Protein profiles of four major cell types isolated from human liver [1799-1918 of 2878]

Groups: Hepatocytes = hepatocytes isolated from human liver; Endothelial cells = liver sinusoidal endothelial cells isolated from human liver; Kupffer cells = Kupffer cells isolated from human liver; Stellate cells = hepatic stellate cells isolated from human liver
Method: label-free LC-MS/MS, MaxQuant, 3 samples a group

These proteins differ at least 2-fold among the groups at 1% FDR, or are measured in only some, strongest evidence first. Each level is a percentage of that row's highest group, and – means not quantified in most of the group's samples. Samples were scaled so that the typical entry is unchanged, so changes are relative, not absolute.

{"Symbol": "PFDN5", "Name": "Prefoldin subunit 5", "Hepatocytes": 12, "Endothelial cells": 100, "Kupffer cells": 27, "Stellate cells": 63}
{"Symbol": "FGL2", "Name": "Fibroleukin", "Hepatocytes": "–", "Endothelial cells": "–", "Kupffer cells": 100, "Stellate cells": 9}
{"Symbol": "REEP3", "Name": "Receptor expression-enhancing protein 3", "Hepatocytes": 100, "Endothelial cells": 19, "Kupffer cells": 11, "Stellate cells": 49}
{"Symbol": "PSME2", "Name": "Proteasome activator complex subunit 2", "Hepatocytes": 80, "Endothelial cells": 29, "Kupffer cells": 100, "Stellate cells": 18}
{"Symbol": "YWHAH", "Name": "14-3-3 protein eta", "Hepatocytes": 18, "Endothelial cells": 79, "Kupffer cells": 100, "Stellate cells": 52}
{"Symbol": "AGPAT1", "Name": "1-acyl-sn-glycerol-3-phosphate acyltransferase alpha", "Hepatocytes": 44, "Endothelial cells": 12, "Kupffer cells": 100, "Stellate cells": 56}
{"Symbol": "PPOX", "Name": "Protoporphyrinogen oxidase", "Hepatocytes": 100, "Endothelial cells": 19, "Kupffer cells": 22, "Stellate cells": 17}
{"Symbol": "DLST", "Name": "Dihydrolipoyllysine-residue succinyltransferase component of 2-oxoglutarate dehydrogenase complex, mitochondrial", "Hepatocytes": 100, "Endothelial cells": 15, "Kupffer cells": 47, "Stellate cells": 26}
{"Symbol": "TPCN2", "Name": "Two pore channel protein 2", "Hepatocytes": 24, "Endothelial cells": 11, "Kupffer cells": 100, "Stellate cells": 27}
{"Symbol": "PLEKHA4", "Name": "Pleckstrin homology domain-containing family A member 4", "Hepatocytes": 100, "Endothelial cells": 8, "Kupffer cells": "–", "Stellate cells": "–"}
{"Symbol": "NIPBL", "Name": "Nipped-B-like protein", "Hepatocytes": 15, "Endothelial cells": 29, "Kupffer cells": 100, "Stellate cells": 11}
{"Symbol": "PTER", "Name": "N-acetyltaurine hydrolase", "Hepatocytes": 100, "Endothelial cells": 10, "Kupffer cells": 21, "Stellate cells": 11}
{"Symbol": "DNAJC10", "Name": "DnaJ homolog subfamily C member 10", "Hepatocytes": 15, "Endothelial cells": 50, "Kupffer cells": 55, "Stellate cells": 100}
{"Symbol": "ENG", "Name": "Endoglin", "Hepatocytes": "–", "Endothelial cells": 49, "Kupffer cells": 14, "Stellate cells": 100}
{"Symbol": "MIOS", "Name": "GATOR2 complex protein MIOS", "Hepatocytes": 100, "Endothelial cells": 13, "Kupffer cells": 59, "Stellate cells": 19}
{"Symbol": "IL6ST", "Name": "Interleukin-6 receptor subunit beta", "Hepatocytes": "–", "Endothelial cells": 60, "Kupffer cells": 9, "Stellate cells": 100}
{"Symbol": "RAB35", "Name": "Ras-related protein Rab-35", "Hepatocytes": 17, "Endothelial cells": 77, "Kupffer cells": 100, "Stellate cells": 84}
{"Symbol": "TUBGCP3", "Name": "Gamma-tubulin complex component 3", "Hepatocytes": 9, "Endothelial cells": 100, "Kupffer cells": 69, "Stellate cells": 46}
{"Symbol": "ELP3", "Name": "Elongator complex protein 3", "Hepatocytes": 8, "Endothelial cells": 100, "Kupffer cells": 25, "Stellate cells": 13}
{"Symbol": "STRN", "Name": "Striatin", "Hepatocytes": 11, "Endothelial cells": 89, "Kupffer cells": 100, "Stellate cells": 84}
{"Symbol": "ACOX3", "Name": "Peroxisomal acyl-coenzyme A oxidase 3", "Hepatocytes": 100, "Endothelial cells": 12, "Kupffer cells": 48, "Stellate cells": 81}
{"Symbol": "COMMD7", "Name": "COMM domain-containing protein 7", "Hepatocytes": 12, "Endothelial cells": 62, "Kupffer cells": 100, "Stellate cells": 46}
{"Symbol": "SEC63", "Name": "Translocation protein SEC63 homolog", "Hepatocytes": 100, "Endothelial cells": 21, "Kupffer cells": 47, "Stellate cells": 55}
{"Symbol": "CARM1", "Name": "Histone-arginine methyltransferase CARM1", "Hepatocytes": 15, "Endothelial cells": 100, "Kupffer cells": 29, "Stellate cells": 75}
{"Symbol": "TMEM131", "Name": "Transmembrane protein 131", "Hepatocytes": 14, "Endothelial cells": 50, "Kupffer cells": 10, "Stellate cells": 100}
{"Symbol": "NPTN", "Name": "Neuroplastin", "Hepatocytes": 13, "Endothelial cells": 27, "Kupffer cells": 25, "Stellate cells": 100}
{"Symbol": "RRAGC", "Name": "Ras-related GTP-binding protein C", "Hepatocytes": 13, "Endothelial cells": 44, "Kupffer cells": 100, "Stellate cells": 85}
{"Symbol": "DARS2", "Name": "Aspartate--tRNA ligase, mitochondrial", "Hepatocytes": 100, "Endothelial cells": 41, "Kupffer cells": 56, "Stellate cells": 17}
{"Symbol": "NBEAL1", "Name": "Neurobeachin-like protein 1", "Hepatocytes": 40, "Endothelial cells": 38, "Kupffer cells": 11, "Stellate cells": 100}
{"Symbol": "SMIM20", "Name": "Small integral membrane protein 20", "Hepatocytes": 100, "Endothelial cells": 13, "Kupffer cells": 39, "Stellate cells": 22}
{"Symbol": "FKBP1A", "Name": "Peptidyl-prolyl cis-trans isomerase FKBP1A", "Hepatocytes": 13, "Endothelial cells": 100, "Kupffer cells": 50, "Stellate cells": 31}
{"Symbol": "CNTRL", "Name": "Centriolin", "Hepatocytes": 9, "Endothelial cells": "–", "Kupffer cells": 100, "Stellate cells": "–"}
{"Symbol": "PPP1R12A", "Name": "Protein phosphatase 1 regulatory subunit 12A", "Hepatocytes": "–", "Endothelial cells": 23, "Kupffer cells": 18, "Stellate cells": 100}
{"Symbol": "NPC2", "Name": "NPC intracellular cholesterol transporter 2", "Hepatocytes": 12, "Endothelial cells": 29, "Kupffer cells": 100, "Stellate cells": 24}
{"Symbol": "POLR2A", "Name": "DNA-directed RNA polymerase II subunit RPB1", "Hepatocytes": 18, "Endothelial cells": 36, "Kupffer cells": 100, "Stellate cells": 16}
{"Symbol": "PSIP1", "Name": "PC4 and SFRS1-interacting protein", "Hepatocytes": 30, "Endothelial cells": 57, "Kupffer cells": 100, "Stellate cells": 14}
{"Symbol": "PRKAA1", "Name": "5'-AMP-activated protein kinase catalytic subunit alpha-1", "Hepatocytes": 100, "Endothelial cells": 19, "Kupffer cells": 22, "Stellate cells": 23}
{"Symbol": "UBE2M", "Name": "NEDD8-conjugating enzyme Ubc12", "Hepatocytes": 17, "Endothelial cells": 95, "Kupffer cells": 77, "Stellate cells": 100}
{"Symbol": "TWF1", "Name": "Twinfilin-1", "Hepatocytes": 30, "Endothelial cells": 73, "Kupffer cells": 18, "Stellate cells": 100}
{"Symbol": "RFTN1", "Name": "Raftlin", "Hepatocytes": 24, "Endothelial cells": 22, "Kupffer cells": 10, "Stellate cells": 100}
{"Symbol": "TMEM63A", "Name": "Mechanosensitive cation channel TMEM63A", "Hepatocytes": 100, "Endothelial cells": 11, "Kupffer cells": 41, "Stellate cells": 34}
{"Symbol": "GNAI3", "Name": "Guanine nucleotide-binding protein G(i) subunit alpha-3", "Hepatocytes": 20, "Endothelial cells": 18, "Kupffer cells": 100, "Stellate cells": 69}
{"Symbol": "UFL1", "Name": "E3 UFM1-protein ligase 1", "Hepatocytes": 100, "Endothelial cells": 25, "Kupffer cells": 20, "Stellate cells": 39}
{"Symbol": "NRAS", "Name": "GTPase NRas", "Hepatocytes": 10, "Endothelial cells": 81, "Kupffer cells": 82, "Stellate cells": 100}
{"Symbol": "ELP1", "Name": "Elongator complex protein 1", "Hepatocytes": 10, "Endothelial cells": 100, "Kupffer cells": 30, "Stellate cells": 57}
{"Symbol": "PRKAR2A", "Name": "cAMP-dependent protein kinase type II-alpha regulatory subunit", "Hepatocytes": 100, "Endothelial cells": 23, "Kupffer cells": 18, "Stellate cells": 25}
{"Symbol": "ALDH8A1", "Name": "2-aminomuconic semialdehyde dehydrogenase", "Hepatocytes": 100, "Endothelial cells": "–", "Kupffer cells": 14, "Stellate cells": "–"}
{"Symbol": "DAG1", "Name": "Dystroglycan 1", "Hepatocytes": 100, "Endothelial cells": 16, "Kupffer cells": 10, "Stellate cells": 45}
{"Symbol": "HEBP2", "Name": "Heme-binding protein 2", "Hepatocytes": 100, "Endothelial cells": 29, "Kupffer cells": 32, "Stellate cells": 9}
{"Symbol": "UNC13D", "Name": "Protein unc-13 homolog D", "Hepatocytes": "–", "Endothelial cells": 15, "Kupffer cells": 100, "Stellate cells": "–"}
{"Symbol": "MEST", "Name": "Mesoderm-specific transcript homolog protein", "Hepatocytes": 9, "Endothelial cells": 10, "Kupffer cells": "–", "Stellate cells": 100}
{"Symbol": "DOLPP1", "Name": "Dolichyldiphosphatase 1", "Hepatocytes": 100, "Endothelial cells": 19, "Kupffer cells": "–", "Stellate cells": 12}
{"Symbol": "YIPF3", "Name": "Protein YIPF3", "Hepatocytes": 76, "Endothelial cells": 33, "Kupffer cells": 11, "Stellate cells": 100}
{"Symbol": "CDC42", "Name": "Cell division control protein 42 homolog", "Hepatocytes": 20, "Endothelial cells": 22, "Kupffer cells": 100, "Stellate cells": 38}
{"Symbol": "CDH1", "Name": "Cadherin-1", "Hepatocytes": 100, "Endothelial cells": "–", "Kupffer cells": 11, "Stellate cells": "–"}
{"Symbol": "DDX21", "Name": "Nucleolar RNA helicase 2", "Hepatocytes": 16, "Endothelial cells": 100, "Kupffer cells": 39, "Stellate cells": 43}
{"Symbol": "CWF19L1", "Name": "CWF19-like protein 1", "Hepatocytes": "–", "Endothelial cells": 66, "Kupffer cells": 100, "Stellate cells": 10}
{"Symbol": "TCF25", "Name": "Ribosome quality control complex subunit TCF25", "Hepatocytes": 19, "Endothelial cells": 86, "Kupffer cells": 14, "Stellate cells": 100}
{"Symbol": "ALDOC", "Name": "Fructose-bisphosphate aldolase C", "Hepatocytes": 100, "Endothelial cells": 14, "Kupffer cells": 9, "Stellate cells": 19}
{"Symbol": "CACYBP", "Name": "Calcyclin-binding protein", "Hepatocytes": 13, "Endothelial cells": 100, "Kupffer cells": 47, "Stellate cells": 51}
{"Symbol": "CNPY2", "Name": "Protein canopy homolog 2", "Hepatocytes": 100, "Endothelial cells": 13, "Kupffer cells": 30, "Stellate cells": 38}
{"Symbol": "DYNC1H1", "Name": "Cytoplasmic dynein 1 heavy chain 1", "Hepatocytes": 24, "Endothelial cells": 89, "Kupffer cells": 44, "Stellate cells": 100}
{"Symbol": "SEC23A", "Name": "Protein transport protein Sec23A", "Hepatocytes": 100, "Endothelial cells": 49, "Kupffer cells": 20, "Stellate cells": 76}
{"Symbol": "COPG2", "Name": "Coatomer subunit gamma-2", "Hepatocytes": 15, "Endothelial cells": 70, "Kupffer cells": 70, "Stellate cells": 100}
{"Symbol": "PRDX4", "Name": "Peroxiredoxin-4", "Hepatocytes": 100, "Endothelial cells": 21, "Kupffer cells": 27, "Stellate cells": 27}
{"Symbol": "ATP6AP1", "Name": "V-type proton ATPase subunit S1", "Hepatocytes": 10, "Endothelial cells": 27, "Kupffer cells": 100, "Stellate cells": 64}
{"Symbol": "DHX29", "Name": "ATP-dependent RNA helicase DHX29", "Hepatocytes": 48, "Endothelial cells": 72, "Kupffer cells": 15, "Stellate cells": 100}
{"Symbol": "RNF149", "Name": "E3 ubiquitin-protein ligase RNF149", "Hepatocytes": "–", "Endothelial cells": 11, "Kupffer cells": 100, "Stellate cells": 94}
{"Symbol": "ELP2", "Name": "Elongator complex protein 2", "Hepatocytes": 66, "Endothelial cells": 100, "Kupffer cells": 12, "Stellate cells": 63}
{"Symbol": "DCTN4", "Name": "Dynactin subunit 4", "Hepatocytes": 15, "Endothelial cells": 100, "Kupffer cells": 77, "Stellate cells": 99}
{"Symbol": "VIRMA", "Name": "Protein virilizer homolog", "Hepatocytes": 11, "Endothelial cells": 91, "Kupffer cells": 100, "Stellate cells": 31}
{"Symbol": "TBC1D17", "Name": "TBC1 domain family member 17", "Hepatocytes": 100, "Endothelial cells": 20, "Kupffer cells": 9, "Stellate cells": 33}
{"Symbol": "BRMS1", "Name": "Breast cancer metastasis-suppressor 1", "Hepatocytes": "–", "Endothelial cells": 9, "Kupffer cells": 100, "Stellate cells": "–"}
{"Symbol": "ASCC3", "Name": "Activating signal cointegrator 1 complex subunit 3", "Hepatocytes": 40, "Endothelial cells": 80, "Kupffer cells": 21, "Stellate cells": 100}
{"Symbol": "COMMD9", "Name": "COMM domain-containing protein 9", "Hepatocytes": 16, "Endothelial cells": 51, "Kupffer cells": 100, "Stellate cells": 73}
{"Symbol": "NAE1", "Name": "NEDD8-activating enzyme E1 regulatory subunit", "Hepatocytes": 11, "Endothelial cells": 100, "Kupffer cells": 39, "Stellate cells": 91}
{"Symbol": "SNX19", "Name": "Sorting nexin-19", "Hepatocytes": "–", "Endothelial cells": 11, "Kupffer cells": "–", "Stellate cells": 100}
{"Symbol": "IPO7", "Name": "Importin-7", "Hepatocytes": 9, "Endothelial cells": 100, "Kupffer cells": 19, "Stellate cells": 80}
{"Symbol": "CRYBG1", "Name": "Beta/gamma crystallin domain-containing protein 1", "Hepatocytes": "–", "Endothelial cells": 75, "Kupffer cells": 100, "Stellate cells": 10}
{"Symbol": "RPS28", "Name": "Small ribosomal subunit protein eS28", "Hepatocytes": 100, "Endothelial cells": 53, "Kupffer cells": 9, "Stellate cells": 50}
{"Symbol": "FOXRED1", "Name": "FAD-dependent oxidoreductase domain-containing protein 1", "Hepatocytes": 100, "Endothelial cells": 9, "Kupffer cells": 74, "Stellate cells": 21}
{"Symbol": "NDUFAB1", "Name": "Acyl carrier protein, mitochondrial", "Hepatocytes": 100, "Endothelial cells": 18, "Kupffer cells": 88, "Stellate cells": 15}
{"Symbol": "AP3B1", "Name": "AP-3 complex subunit beta-1", "Hepatocytes": 19, "Endothelial cells": 76, "Kupffer cells": 69, "Stellate cells": 100}
{"Symbol": "GDAP1", "Name": "Ganglioside-induced differentiation-associated protein 1", "Hepatocytes": 50, "Endothelial cells": 11, "Kupffer cells": 100, "Stellate cells": 53}
{"Symbol": "PFDN1", "Name": "Prefoldin subunit 1", "Hepatocytes": 13, "Endothelial cells": 76, "Kupffer cells": 38, "Stellate cells": 100}
{"Symbol": "HTRA1", "Name": "Serine protease HTRA1", "Hepatocytes": "–", "Endothelial cells": 45, "Kupffer cells": 10, "Stellate cells": 100}
{"Symbol": "ARHGEF6", "Name": "Rho guanine nucleotide exchange factor 6", "Hepatocytes": "–", "Endothelial cells": 10, "Kupffer cells": 100, "Stellate cells": "–"}
{"Symbol": "IMPDH2", "Name": "Inosine-5'-monophosphate dehydrogenase 2", "Hepatocytes": 19, "Endothelial cells": 100, "Kupffer cells": 68, "Stellate cells": 71}
{"Symbol": "SPTAN1", "Name": "Spectrin alpha chain, non-erythrocytic 1", "Hepatocytes": 100, "Endothelial cells": 36, "Kupffer cells": 17, "Stellate cells": 49}
{"Symbol": "FAS", "Name": "Tumor necrosis factor receptor superfamily member 6", "Hepatocytes": "–", "Endothelial cells": 10, "Kupffer cells": 15, "Stellate cells": 100}
{"Symbol": "PPWD1", "Name": "Peptidylprolyl isomerase domain and WD repeat-containing protein 1", "Hepatocytes": "–", "Endothelial cells": 100, "Kupffer cells": 65, "Stellate cells": 11}
{"Symbol": "GNE", "Name": "Bifunctional UDP-N-acetylglucosamine 2-epimerase/N-acetylmannosamine kinase", "Hepatocytes": 100, "Endothelial cells": 11, "Kupffer cells": 11, "Stellate cells": 12}
{"Symbol": "TAF2", "Name": "Transcription initiation factor TFIID subunit 2", "Hepatocytes": 11, "Endothelial cells": 13, "Kupffer cells": 100, "Stellate cells": "–"}
{"Symbol": "FOXK1", "Name": "Forkhead box protein K1", "Hepatocytes": 11, "Endothelial cells": 100, "Kupffer cells": 52, "Stellate cells": 44}
{"Symbol": "CTU1", "Name": "Cytoplasmic tRNA 2-thiolation protein 1", "Hepatocytes": "–", "Endothelial cells": 100, "Kupffer cells": "–", "Stellate cells": 11}
{"Symbol": "RAP1GDS1", "Name": "Rap1 GTPase-GDP dissociation stimulator 1", "Hepatocytes": 15, "Endothelial cells": 100, "Kupffer cells": 41, "Stellate cells": 73}
{"Symbol": "MED15", "Name": "Mediator of RNA polymerase II transcription subunit 15", "Hepatocytes": 11, "Endothelial cells": 100, "Kupffer cells": "–", "Stellate cells": 10}
{"Symbol": "FIS1", "Name": "Mitochondrial fission 1 protein", "Hepatocytes": 100, "Endothelial cells": 21, "Kupffer cells": 21, "Stellate cells": 17}
{"Symbol": "GBF1", "Name": "Golgi-specific brefeldin A-resistance guanine nucleotide exchange factor 1", "Hepatocytes": 40, "Endothelial cells": 74, "Kupffer cells": 17, "Stellate cells": 100}
{"Symbol": "C1QTNF1", "Name": "Complement C1q tumor necrosis factor-related protein 1", "Hepatocytes": "–", "Endothelial cells": 10, "Kupffer cells": "–", "Stellate cells": 100}
{"Symbol": "CYRIB", "Name": "CYFIP-related Rac1 interactor B", "Hepatocytes": 15, "Endothelial cells": 18, "Kupffer cells": 100, "Stellate cells": 15}
{"Symbol": "RRP1B", "Name": "Ribosomal RNA processing protein 1 homolog B", "Hepatocytes": 11, "Endothelial cells": 100, "Kupffer cells": 13, "Stellate cells": 84}
{"Symbol": "PIK3R1", "Name": "Phosphatidylinositol 3-kinase regulatory subunit alpha", "Hepatocytes": 20, "Endothelial cells": 12, "Kupffer cells": 100, "Stellate cells": 11}
{"Symbol": "PRKAR1A", "Name": "cAMP-dependent protein kinase type I-alpha regulatory subunit", "Hepatocytes": 22, "Endothelial cells": 100, "Kupffer cells": 81, "Stellate cells": 89}
{"Symbol": "SMARCC1", "Name": "SWI/SNF complex subunit SMARCC1", "Hepatocytes": 10, "Endothelial cells": 87, "Kupffer cells": 100, "Stellate cells": 28}
{"Symbol": "HMOX1", "Name": "Heme oxygenase 1", "Hepatocytes": 16, "Endothelial cells": 21, "Kupffer cells": 100, "Stellate cells": 16}
{"Symbol": "CCDC85B", "Name": "Coiled-coil domain-containing protein 85B", "Hepatocytes": "–", "Endothelial cells": 100, "Kupffer cells": "–", "Stellate cells": 10}
{"Symbol": "OAS1", "Name": "2'-5'-oligoadenylate synthase 1", "Hepatocytes": 100, "Endothelial cells": 12, "Kupffer cells": 21, "Stellate cells": "–"}
{"Symbol": "METAP2", "Name": "Methionine aminopeptidase 2", "Hepatocytes": 74, "Endothelial cells": 100, "Kupffer cells": 15, "Stellate cells": 66}
{"Symbol": "CASK", "Name": "Peripheral plasma membrane protein CASK", "Hepatocytes": 100, "Endothelial cells": 19, "Kupffer cells": "–", "Stellate cells": 68}
{"Symbol": "BCAT2", "Name": "Branched-chain-amino-acid aminotransferase, mitochondrial", "Hepatocytes": 10, "Endothelial cells": 62, "Kupffer cells": 100, "Stellate cells": 74}
{"Symbol": "FKBP11", "Name": "Peptidyl-prolyl cis-trans isomerase FKBP11", "Hepatocytes": 32, "Endothelial cells": 31, "Kupffer cells": 10, "Stellate cells": 100}
{"Symbol": "TMUB1", "Name": "Transmembrane and ubiquitin-like domain-containing protein 1", "Hepatocytes": 100, "Endothelial cells": 12, "Kupffer cells": 29, "Stellate cells": 17}
{"Symbol": "HAT1", "Name": "Histone acetyltransferase type B catalytic subunit", "Hepatocytes": "–", "Endothelial cells": 100, "Kupffer cells": 39, "Stellate cells": 11}
{"Symbol": "ACTN1", "Name": "Alpha-actinin-1", "Hepatocytes": 24, "Endothelial cells": 31, "Kupffer cells": 18, "Stellate cells": 100}
{"Symbol": "TMBIM1", "Name": "Protein lifeguard 3", "Hepatocytes": 16, "Endothelial cells": 22, "Kupffer cells": 13, "Stellate cells": 100}
{"Symbol": "SUMF2", "Name": "Inactive C-alpha-formylglycine-generating enzyme 2", "Hepatocytes": 100, "Endothelial cells": 17, "Kupffer cells": 84, "Stellate cells": 39}
{"Symbol": "USF2", "Name": "Upstream stimulatory factor 2", "Hepatocytes": 35, "Endothelial cells": 19, "Kupffer cells": 100, "Stellate cells": 10}
{"Symbol": "MAN1B1", "Name": "Endoplasmic reticulum mannosyl-oligosaccharide 1,2-alpha-mannosidase", "Hepatocytes": 13, "Endothelial cells": 40, "Kupffer cells": 24, "Stellate cells": 100}
{"Symbol": "MAP1LC3A", "Name": "Microtubule-associated protein 1 light chain 3 alpha", "Hepatocytes": "–", "Endothelial cells": 13, "Kupffer cells": "–", "Stellate cells": 100}